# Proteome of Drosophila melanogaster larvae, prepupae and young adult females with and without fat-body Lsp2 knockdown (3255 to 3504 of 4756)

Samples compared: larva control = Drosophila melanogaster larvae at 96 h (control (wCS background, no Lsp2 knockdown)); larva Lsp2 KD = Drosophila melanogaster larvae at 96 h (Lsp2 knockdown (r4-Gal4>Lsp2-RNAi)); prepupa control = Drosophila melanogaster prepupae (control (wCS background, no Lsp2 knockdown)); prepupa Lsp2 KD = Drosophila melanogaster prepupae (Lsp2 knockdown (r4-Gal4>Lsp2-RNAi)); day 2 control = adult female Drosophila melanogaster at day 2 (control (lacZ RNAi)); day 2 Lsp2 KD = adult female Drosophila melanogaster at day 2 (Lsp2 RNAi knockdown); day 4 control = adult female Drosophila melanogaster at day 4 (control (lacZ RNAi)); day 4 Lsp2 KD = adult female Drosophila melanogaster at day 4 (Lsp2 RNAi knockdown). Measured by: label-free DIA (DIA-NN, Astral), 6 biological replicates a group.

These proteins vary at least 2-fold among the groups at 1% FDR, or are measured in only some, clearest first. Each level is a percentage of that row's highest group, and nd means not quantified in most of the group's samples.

gene,name,larva control,larva Lsp2 KD,prepupa control,prepupa Lsp2 KD,day 2 control,day 2 Lsp2 KD,day 4 control,day 4 Lsp2 KD
anon-EST:Posey66,"Uncharacterized protein, isoform B",49,44,44,38,72,79,100,84
Obp57a,General odorant-binding protein 57a,nd,nd,nd,nd,66,35,100,52
LysP,Lysozyme P,nd,nd,nd,nd,29,25,67,100
CG3568,ADP-ribosylarginine hydrolase CG3568,nd,nd,100,40,25,22,21,21
Tnpo,Transportin-1,45,36,99,93,98,100,85,81
Dmel\CG6415,Aminomethyltransferase,42,34,94,96,52,55,100,80
Cys,Cystatin-like protein,100,53,56,60,32,36,42,39
eEF1alpha2,Elongation factor 1-alpha 2,nd,nd,25,25,100,92,87,86
Dmel\CG13901,Protein DPCD,59,60,42,33,100,93,78,89
Cyp6a13,Probable cytochrome P450 6a13,nd,34,77,62,47,61,85,100
Dmel\CG7342,IP21962p,nd,nd,nd,nd,43,35,100,96
Sodh2,Sorbitol dehydrogenase,34,33,86,43,67,69,100,91
Ten-a,Teneurin-a,nd,nd,41,42,94,90,98,100
BcDNA:AT18611,AT18611p,nd,nd,71,100,31,36,43,46
Dmel\CG31705,BcDNA.GH07269,34,27,89,100,54,56,58,61
BcDNA:RH62365,acylphosphatase,nd,nd,nd,nd,100,85,54,51
SPE,Spaetzle-processing enzyme,56,56,42,42,83,76,100,83
Sil1,Nucleotide exchange factor Sil1,41,41,64,100,70,69,56,58
Gas41,YEATS domain-containing protein 4,100,87,44,47,36,36,42,39
Dmel\CG1208,GH09052p,22,nd,nd,nd,77,99,100,88
Dmel\CG7889,FI07229p,77,89,100,88,56,55,44,46
Dmel\CG7789,"3'(2'),5'-bisphosphate nucleotidase 1",90,100,54,48,60,61,65,61
ova,"Ovaries absent, isoform A",nd,nd,100,nd,18,20,18,17
Dmel\CG8034,"Uncharacterized protein, isoform A",nd,nd,71,49,83,100,87,75
yrt,Yurt delta,50,50,57,55,100,94,95,96
CG14683,Probable methyltransferase-like protein 15 homolog,nd,nd,51,71,43,35,100,83
CG10214,Probable oligoribonuclease,69,87,31,45,75,80,91,100
Dmel\CG2938,LD22456p,nd,nd,69,100,28,36,29,28
Vha36-1,V-type proton ATPase subunit D 1,47,50,96,100,76,73,64,64
LpR1,"Lipophorin receptor 1, isoform P",56,67,49,50,100,88,77,88
Cam,Calmodulin,48,42,100,80,66,78,81,84
KdelR,ER lumen protein-retaining receptor,35,34,94,100,39,58,52,51
usp,Protein ultraspiracle,48,nd,60,62,85,82,100,99
Cyp305a1,Probable cytochrome P450 305a1,66,65,37,nd,67,63,100,84
Dmel\CG31205,FI17609p1,nd,nd,nd,nd,86,100,39,42
Dmel\CG14120,DNA/RNA non-specific endonuclease domain-containing protein,32,100,26,59,nd,nd,nd,nd
Dmel\CG8507,LD29322p,57,43,100,93,74,77,72,63
CG1785,Ribosome biogenesis protein NOP53,100,95,58,53,48,52,45,39
Dmel\CG7907,Nuclear cap-binding protein subunit 1,nd,6,100,nd,nd,nd,nd,nd
CG13174,GM20958p,nd,nd,22,nd,100,84,73,74
CG6712,Probable ribosome production factor 1,81,100,65,68,46,40,39,33
BcDNA.GH08385,Charged multivesicular body protein 7,72,58,86,100,44,70,41,40
fh,"Frataxin homolog, mitochondrial",35,39,47,45,100,88,92,85
Dmel\CG1998,RE26969p,nd,nd,78,100,28,23,53,41
TBC1D23,TBC1 domain family member 23,38,nd,82,94,100,96,76,74
ATPsynG,ATP synthase subunit,96,100,47,45,58,59,56,54
Atg18a,"Autophagy-related 18a, isoform E",54,47,88,84,100,93,92,92
eap,L-aminoadipate-semialdehyde dehydrogenase-phosphopantetheinyl transferase,nd,nd,33,50,98,92,100,90
Dmel\CG5986,LD03179p,100,96,83,81,52,52,41,38
Vps16A,Vacuolar protein sorting-associated protein 16 homolog,nd,nd,52,48,98,98,97,100
Ugt305A1,"UDP-glycosyltransferase family 305 member A1, isoform A",100,nd,92,78,nd,nd,nd,19
IntS4,Integrator complex subunit 4,59,50,100,99,47,50,47,48
w,Protein white,nd,100,nd,40,48,46,47,50
CNPYb,Canopy b,50,50,100,91,89,90,80,76
LRR,"Leucine-rich repeat, isoform F",89,64,80,100,49,51,51,52
Gclm,GCS light chain,78,63,53,47,97,91,100,85
Dmel\CG17999,Luciferin 4-monooxygenase,nd,100,16,37,nd,nd,nd,nd
GPHR,Golgi pH regulator,100,87,49,57,44,39,49,46
Ostgamma,GH11935p,52,45,100,94,79,85,89,84
nmd,GH08677p,63,48,48,51,89,100,86,84
Cyp6d5,Probable cytochrome P450 6d5,36,36,51,36,31,39,88,100
BcDNA:LD29166,Matrix-remodeling-associated protein 7,22,nd,55,54,62,47,100,90
Targ2,GH17661p,36,52,42,66,100,94,59,57
Jon65Ai,"Jonah 65Ai, isoform A",74,100,32,29,nd,nd,nd,nd
RhoGEF64C,"Rho guanine nucleotide exchange factor at 64C, isoform A",84,100,51,58,28,24,32,22
Dmel\CG14712,LD43047p,42,42,100,76,73,70,70,63
Dmel\CG5493,Cysteine dioxygenase,76,99,63,100,31,20,nd,nd
Dmel\CG9135,CG9135 protein,51,49,100,92,71,65,60,59
grh,Protein grainyhead,52,49,100,98,57,55,50,52
Arl6IP1,ADP-ribosylation factor-like protein 6-interacting protein 1,34,nd,45,44,66,90,100,90
CG1846,"phosphatidylinositol-3,4-bisphosphate 4-phosphatase",47,50,50,52,61,68,100,92
Dmel\CG34150,Complex III assembly factor LYRM7,100,74,54,60,38,42,60,62
Coq6,"Ubiquinone biosynthesis monooxygenase COQ6, mitochondrial",nd,nd,35,33,71,65,100,97
Stim,Stromal interaction molecule homolog,43,42,94,100,54,53,57,59
Slc25A46a,GH15472p,nd,nd,37,41,88,100,81,89
Trmt10A,tRNA (guanine(9)-N(1))-methyltransferase Trmt10A,86,100,45,41,46,55,41,41
Lrt,"Leucine-rich tendon-specific protein, isoform C",38,40,85,100,47,45,46,41
sl,"1-phosphatidylinositol 4,5-bisphosphate phosphodiesterase gamma",52,46,100,98,55,53,59,58
anon-WO0118547.182,"Uncharacterized protein, isoform F",54,69,45,47,95,93,95,100
Ser7,GH14088p,42,34,nd,100,77,74,94,95
mRpS18B,Small ribosomal subunit protein mS40,nd,nd,42,43,62,69,100,96
Dmel\CG13840,Uncharacterized protein,nd,nd,nd,24,67,57,100,97
Dmel\CG8132,omega-amidase,nd,nd,99,100,40,29,47,38
l(2)03659,Probable multidrug resistance-associated protein lethal(2)03659,54,100,32,42,nd,nd,nd,nd
mtt,"Mangetout, isoform G",nd,nd,18,nd,95,88,87,100
Cyp4aa1,Probable cytochrome P450 4aa1,nd,nd,nd,nd,80,100,40,41
Dmel\CG7298,Chitin-binding type-2 domain-containing protein,nd,nd,100,50,nd,18,nd,nd
Dmel\CG12075,LP09875p,nd,nd,41,43,100,98,98,97
PLCXD,"Phosphatidylinositol-specific phospholipase C X domain containing, isoform A",nd,nd,53,44,50,60,99,100
mRpS17,GEO07594p1,75,74,55,47,71,64,100,91
Girdin,"Girdin, isoform C",45,45,100,83,51,46,43,46
CG15655,"Uncharacterized protein, isoform D",nd,nd,100,84,54,54,44,41
CG32750,Vanin-like protein 3,56,100,22,27,nd,nd,nd,nd
Sep15,Selenoprotein F,100,75,75,66,42,47,47,48
hzg,Phosphatase Herzog,nd,nd,42,39,99,90,92,100
Faf2,"Fas-associated factor 2, isoform A",98,100,47,49,68,74,65,71
SLC5A11,GH19970p,36,nd,39,61,93,98,86,100
Thg,Probable tRNA(His) guanylyltransferase,51,49,35,31,96,100,78,80
Srp54k,Signal recognition particle 54 kDa protein,100,89,81,81,49,61,59,56
BckdhA,2-oxoisovalerate dehydrogenase subunit alpha,42,45,68,100,64,60,77,71
Dmel\CG5934,GEO08385p1,100,45,62,85,23,28,25,26
mtTFB2,"Dimethyladenosine transferase 2, mitochondrial",79,100,52,61,52,55,50,45
Dmel\CG31087,"Uncharacterized protein, isoform A",59,67,80,100,nd,nd,nd,nd
Dmel\CG14881,"Uncharacterized protein, isoform A",49,nd,28,43,100,96,93,98
CG3527,Ribosomal RNA small subunit methyltransferase NEP1,88,100,73,48,51,53,37,34
CG6051,Lateral signaling target protein 2 homolog,nd,nd,6,5,nd,83,100,nd
COX7B,RH19679p,nd,nd,11,12,67,52,75,100
AGO1,"Argonaute-1, isoform A",72,61,84,100,48,54,57,60
eIF3h,Eukaryotic translation initiation factor 3 subunit H,100,86,69,73,48,47,58,56
Pitslre,Serine/threonine-protein kinase PITSLRE,93,100,52,62,54,55,46,46
Dmel\CG8519,small monomeric GTPase,nd,nd,100,95,38,37,32,35
Chrac-14,DNA polymerase epsilon subunit 3,37,nd,100,100,44,36,45,38
Elp4,Elongator complex protein 4,100,90,88,93,44,51,53,51
Smyd3,EG:BACR7C10.4 protein,nd,nd,nd,nd,100,91,36,35
SamDC,S-adenosylmethionine decarboxylase proenzyme,88,100,57,44,50,58,45,40
mxt,Eukaryotic translation initiation factor 4E-binding protein Mextli,100,82,71,67,54,55,51,50
Pngl,Peptide-N(4)-(N-acetyl-beta-glucosaminyl)asparagine amidase,50,47,96,100,48,53,95,87
NTPase,"NTPase, isoform F",76,100,48,68,61,65,68,64
Dmel\CG15611,"Uncharacterized protein, isoform A",100,87,55,55,30,41,41,43
ND-B14.7,NADH dehydrogenase [ubiquinone] 1 alpha subcomplex subunit 11,nd,nd,68,41,76,93,97,100
CG7218,Protein TAPT1 homolog,37,nd,89,100,45,46,39,35
IKKepsilon,FI05319p,44,nd,100,91,61,58,56,51
Pect,ethanolamine-phosphate cytidylyltransferase,85,100,44,52,68,75,80,84
Nedd4,E3 ubiquitin-protein ligase Nedd-4,74,78,52,49,100,95,86,89
Dmel\CG7632,SD17025p,63,100,49,78,43,46,55,56
Cyp4d21,Probable cytochrome P450 4d21,nd,nd,nd,nd,46,100,35,84
CAH2,"Carbonic anhydrase 2, isoform A",39,51,47,53,100,88,83,79
Ubc4,Ubiquitin-conjugating enzyme E2-22 kDa,100,83,45,48,63,66,47,47
msl-1,Protein male-specific lethal-1,100,66,75,nd,10,nd,nd,nd
SmydA-3,RE12806p,nd,nd,34,nd,63,54,90,100
sta,Small ribosomal subunit protein uS2,100,61,66,58,43,50,45,41
GMF,Glia maturation factor,100,89,61,88,48,47,43,41
Dmel\CG16953,GH12359p,49,51,75,94,90,91,99,100
Dmel\CG15414,IP10807p,nd,nd,100,66,79,64,32,63
Dmel\CG2540,glutathione-specific gamma-glutamylcyclotransferase,87,100,58,60,99,99,46,47
Reg-5,Rhythmically expressed gene 5 protein,nd,nd,90,100,50,48,40,40
Ugt35B1,UDP-glucuronosyltransferase,nd,nd,nd,38,87,78,100,67
Pvf1,"PDGF-and VEGF-related factor 1, isoform B",84,100,37,29,33,42,29,27
Mnr,GH09530p,85,100,43,45,65,51,39,48
Arp5,Actin-related protein 5,nd,nd,43,nd,99,100,90,98
Dmel\CG7810,LD46912p,100,nd,61,52,33,33,56,55
mt:Cyt-b,Cytochrome b,65,54,49,42,91,100,80,82
CG11583,Ribosome biogenesis protein BRX1 homolog,95,100,69,64,55,49,45,43
atos,Protein Atossa,nd,nd,38,48,89,81,100,75
cnc,Segmentation protein cap'n'collar,85,87,92,100,37,42,35,38
tw,Protein O-mannosyl-transferase 2,nd,nd,100,63,34,20,16,26
anon-WO0242455.53,"Uncharacterized protein, isoform D",46,100,36,41,52,54,45,46
CG3817,RRP15-like protein,89,88,100,83,38,48,46,37
Alg11,"GDP-Man:Man(3)GlcNAc(2)-PP-Dol alpha-1,2-mannosyltransferase",58,48,94,100,73,87,65,69
mle,Dosage compensation regulator mle,57,67,100,81,47,46,43,46
Dbp73D,Probable ATP-dependent RNA helicase Dbp73D,100,79,58,59,41,42,36,32
Plod,"Procollagen-lysine,2-oxoglutarate 5-dioxygenase",100,95,76,79,55,53,53,50
Elovl7,Very long chain fatty acid elongase 7,nd,nd,26,22,100,93,56,56
unk,RING finger protein unkempt,40,nd,89,82,77,88,100,100
AsnRS-m,asparagine--tRNA ligase,89,100,61,60,61,60,48,55
ltl,FI03225p,38,40,74,98,90,100,68,64
anon-WO0118547.80,FI21342p1,53,49,99,100,79,84,79,80
Lerp,"Lysosomal enzyme receptor protein, isoform E",100,61,52,59,52,52,42,38
Duba,ubiquitinyl hydrolase 1,100,nd,71,76,28,29,22,25
Dmel\CG10543,"Uncharacterized protein, isoform F",nd,nd,30,nd,100,91,92,94
lectin-22C,Lectin-22C,41,nd,100,77,nd,nd,nd,nd
Dhit,"Double hit, isoform C",nd,nd,28,31,100,87,81,90
Kdm2,JmjC domain-containing histone demethylation protein 1,nd,nd,45,40,100,95,75,77
B4,"B4, isoform A",nd,nd,45,36,100,82,81,86
Dmel\CG3436,U5 small nuclear ribonucleoprotein 40 kDa protein,nd,nd,52,48,89,90,99,100
zetaCOP,Coatomer subunit zeta,100,70,86,74,46,48,43,45
mPges2,FI02878p,95,100,53,56,44,40,73,67
peo,Protein pendolino,nd,nd,44,57,91,100,88,94
Daao1,RE49860p,89,69,49,39,100,91,84,57
Dmel\CG7829,trypsin,nd,nd,nd,nd,29,100,88,78
Nup160,Nuclear pore complex protein Nup160 homolog,48,52,74,76,100,89,81,81
CG13805,Chitin-binding type-2 domain-containing protein,80,100,32,22,nd,nd,nd,nd
nmdyn-D6,Nucleoside diphosphate kinase,nd,nd,44,37,69,81,98,100
Taf8,Transcription initiation factor TFIID subunit 8,nd,nd,46,42,100,92,70,76
BEST:GH25016,RE42475p,62,42,80,70,92,100,63,70
fra,"Frazzled, isoform C",79,100,84,100,45,46,44,49
Gip,Putative hydroxypyruvate isomerase,76,100,44,54,81,74,96,84
jub,LIM domain-containing protein jub,98,92,41,46,83,83,93,100
nw,"Narrow, isoform E",39,28,100,73,nd,nd,nd,nd
Pgi,Glucose-6-phosphate isomerase,46,58,72,66,80,87,100,96
Vlet,COMM domain-containing protein 10 homolog Vlet,60,nd,71,100,46,45,33,43
NC2alpha,Negative cofactor 2alpha,nd,nd,34,36,100,94,82,73
CG12258,LD33178p,86,100,76,72,47,43,92,93
tsu,RNA-binding protein 8A,45,40,56,59,88,80,92,100
Fatp2,Long-chain-fatty-acid--CoA ligase,72,100,59,56,40,44,42,45
Dmel\CG1943,GEO05313p1,nd,nd,88,100,41,39,56,65
Odj,LD33778p,nd,nd,91,100,44,33,29,28
Rlip,RalA-binding protein 1,96,98,50,47,77,81,96,100
Dmel\CG32195,"Uncharacterized protein, isoform A",nd,49,53,52,96,85,100,83
Vps13B,"Vacuolar protein sorting 13B, isoform A",46,45,97,100,67,66,57,57
GstO3,Glutathione S transferase O3,30,33,69,100,63,89,77,91
PH4alphaEFB,procollagen-proline 4-dioxygenase,46,nd,84,96,100,100,82,80
Tsp2A,Tetraspanin-2A,79,100,28,51,nd,nd,nd,nd
Dmel\CG12106,COMM domain-containing protein 3,nd,nd,39,41,100,94,91,98
cg,"Combgap, isoform C",nd,nd,51,46,100,90,86,89
Dmel\CG33346,Endonuclease,nd,nd,100,97,nd,nd,nd,28
Dmel\CG9643,Protein-lysine N-methyltransferase CG9643,59,51,92,100,54,64,48,55
CROT,"Carnitine O-octanoyltransferase, isoform A",76,44,76,100,47,63,44,42
BicDR,Bicaudal D-related protein homolog,38,42,100,80,35,36,37,40
ORMDL,ORM1-like protein,nd,nd,84,100,35,36,26,28
Syx17,"Syntaxin 17, isoform B",nd,nd,39,48,100,93,88,89
mRpL9,Large ribosomal subunit protein bL9m,65,74,53,38,96,83,100,89
Dmel\CG17385,IP01247p,nd,nd,31,nd,100,95,88,89
Dmel\CG11970,BcDNA.LD23876,nd,nd,42,39,100,90,90,84
mRpS18A,Large ribosomal subunit protein mL66,45,42,81,88,84,79,100,99
CG31367,"Uncharacterized protein, isoform C",89,92,56,49,92,93,92,100
RpL28,Large ribosomal subunit protein eL28,57,57,100,90,46,53,49,43
XRCC1,FI04011p,nd,nd,38,nd,100,99,83,88
Arfip,Arfaptin,58,45,58,55,84,80,88,100
Polr3C,DNA-directed RNA polymerase III subunit RPC3,100,73,57,52,35,36,32,32
Dmel\CG11127,GH12965p,87,83,90,100,48,52,53,54
CG17837,GH12831p,nd,nd,nd,nd,65,52,96,100
Dmel\CG5823,E2 ubiquitin-conjugating enzyme,nd,nd,21,nd,75,100,68,74
Dmel\CG1764,GM09012p,nd,nd,36,37,97,100,84,82
Abl,non-specific protein-tyrosine kinase,nd,nd,52,49,100,95,91,92
sbr,Nuclear RNA export factor 1,51,49,71,62,85,100,93,97
SPH208,Peptidase S1 domain-containing protein,nd,nd,29,100,nd,nd,nd,nd
Usp2,Ubiquitin carboxyl-terminal hydrolase Usp2,100,81,80,71,76,82,43,45
Dmel\CG5381,"Uncharacterized protein, isoform A",90,100,78,72,47,50,52,54
Dmel\CG10139,GH05836p,42,47,77,84,97,100,68,70
Dmel\CG14591,RH09039p,nd,nd,nd,nd,54,49,100,88
Dmel\CG15890,FI18259p1,nd,nd,33,34,68,76,95,100
Caf1-55,Chromatin assembly factor 1 p55 subunit,92,100,85,71,49,48,53,56
Dmel\CG11211,RH26557p,nd,nd,nd,nd,28,88,100,100
Kcmf1,E3 ubiquitin-protein ligase Kcmf1,100,89,43,55,43,51,44,46
Lpin,phosphatidate phosphatase,75,73,88,100,46,49,57,56
Fen1,Flap endonuclease 1,55,56,100,97,40,39,59,65
modSP,Modular serine protease,nd,nd,41,42,100,73,78,71
mlt,GH13040p,nd,nd,59,52,100,93,65,63
Ilp6,Insulin-like peptide 6,nd,nd,60,100,37,38,27,31
mRpS33,Small ribosomal subunit protein mS33,nd,nd,41,39,81,67,95,100
ZnT41F,LD05335p,80,77,100,94,51,50,48,47
Dmel\CG31076,Leucine-rich melanocyte differentiation-associated protein,nd,nd,86,100,nd,nd,23,28
CG7083,PHAF1 protein CG7083,32,nd,85,97,75,89,100,85
Dmel\CG11655,RH04535p,nd,nd,34,55,100,84,94,86
Cyp1,Peptidyl-prolyl cis-trans isomerase,46,47,100,83,77,73,84,82
Dph1,2-(3-amino-3-carboxypropyl)histidine synthase subunit 1,39,nd,75,100,45,48,57,57
nsl1,"Non-specific lethal 1, isoform N",100,100,58,66,46,48,42,48
Dmel\CG13056,GEO13385p1,nd,nd,nd,nd,57,48,84,100
Dmel\CG12268,Fatty acyl-CoA reductase,nd,nd,56,44,39,43,100,93
Pfrx,"6-phosphofructo 2-kinase/fructose 2,6-bisphosphatase long form",82,100,46,58,61,67,84,83
CG9216,"Uncharacterized protein, isoform F",61,48,82,100,57,49,41,46
MFS17,"Major facilitator superfamily transporter 17, isoform F",39,nd,60,76,91,100,77,89
Rilpl,RILP-like protein homolog,50,45,62,76,78,84,95,100
C3G,Guanine nucleotide-releasing factor 2,97,100,46,51,77,72,64,68
Dpm1,Dolichol-phosphate mannosyltransferase subunit 1,48,nd,83,92,95,100,85,82
Dmel\CG16787,FI07217p,96,100,52,53,48,57,49,52
Cul4,"Cullin 4, isoform A",70,68,100,82,50,58,52,56
hay,General transcription and DNA repair factor IIH helicase/translocase subunit XPB,99,100,54,60,49,50,55,54
Dmel\CG4577,"Uncharacterized protein, isoform B",52,55,34,42,78,66,82,100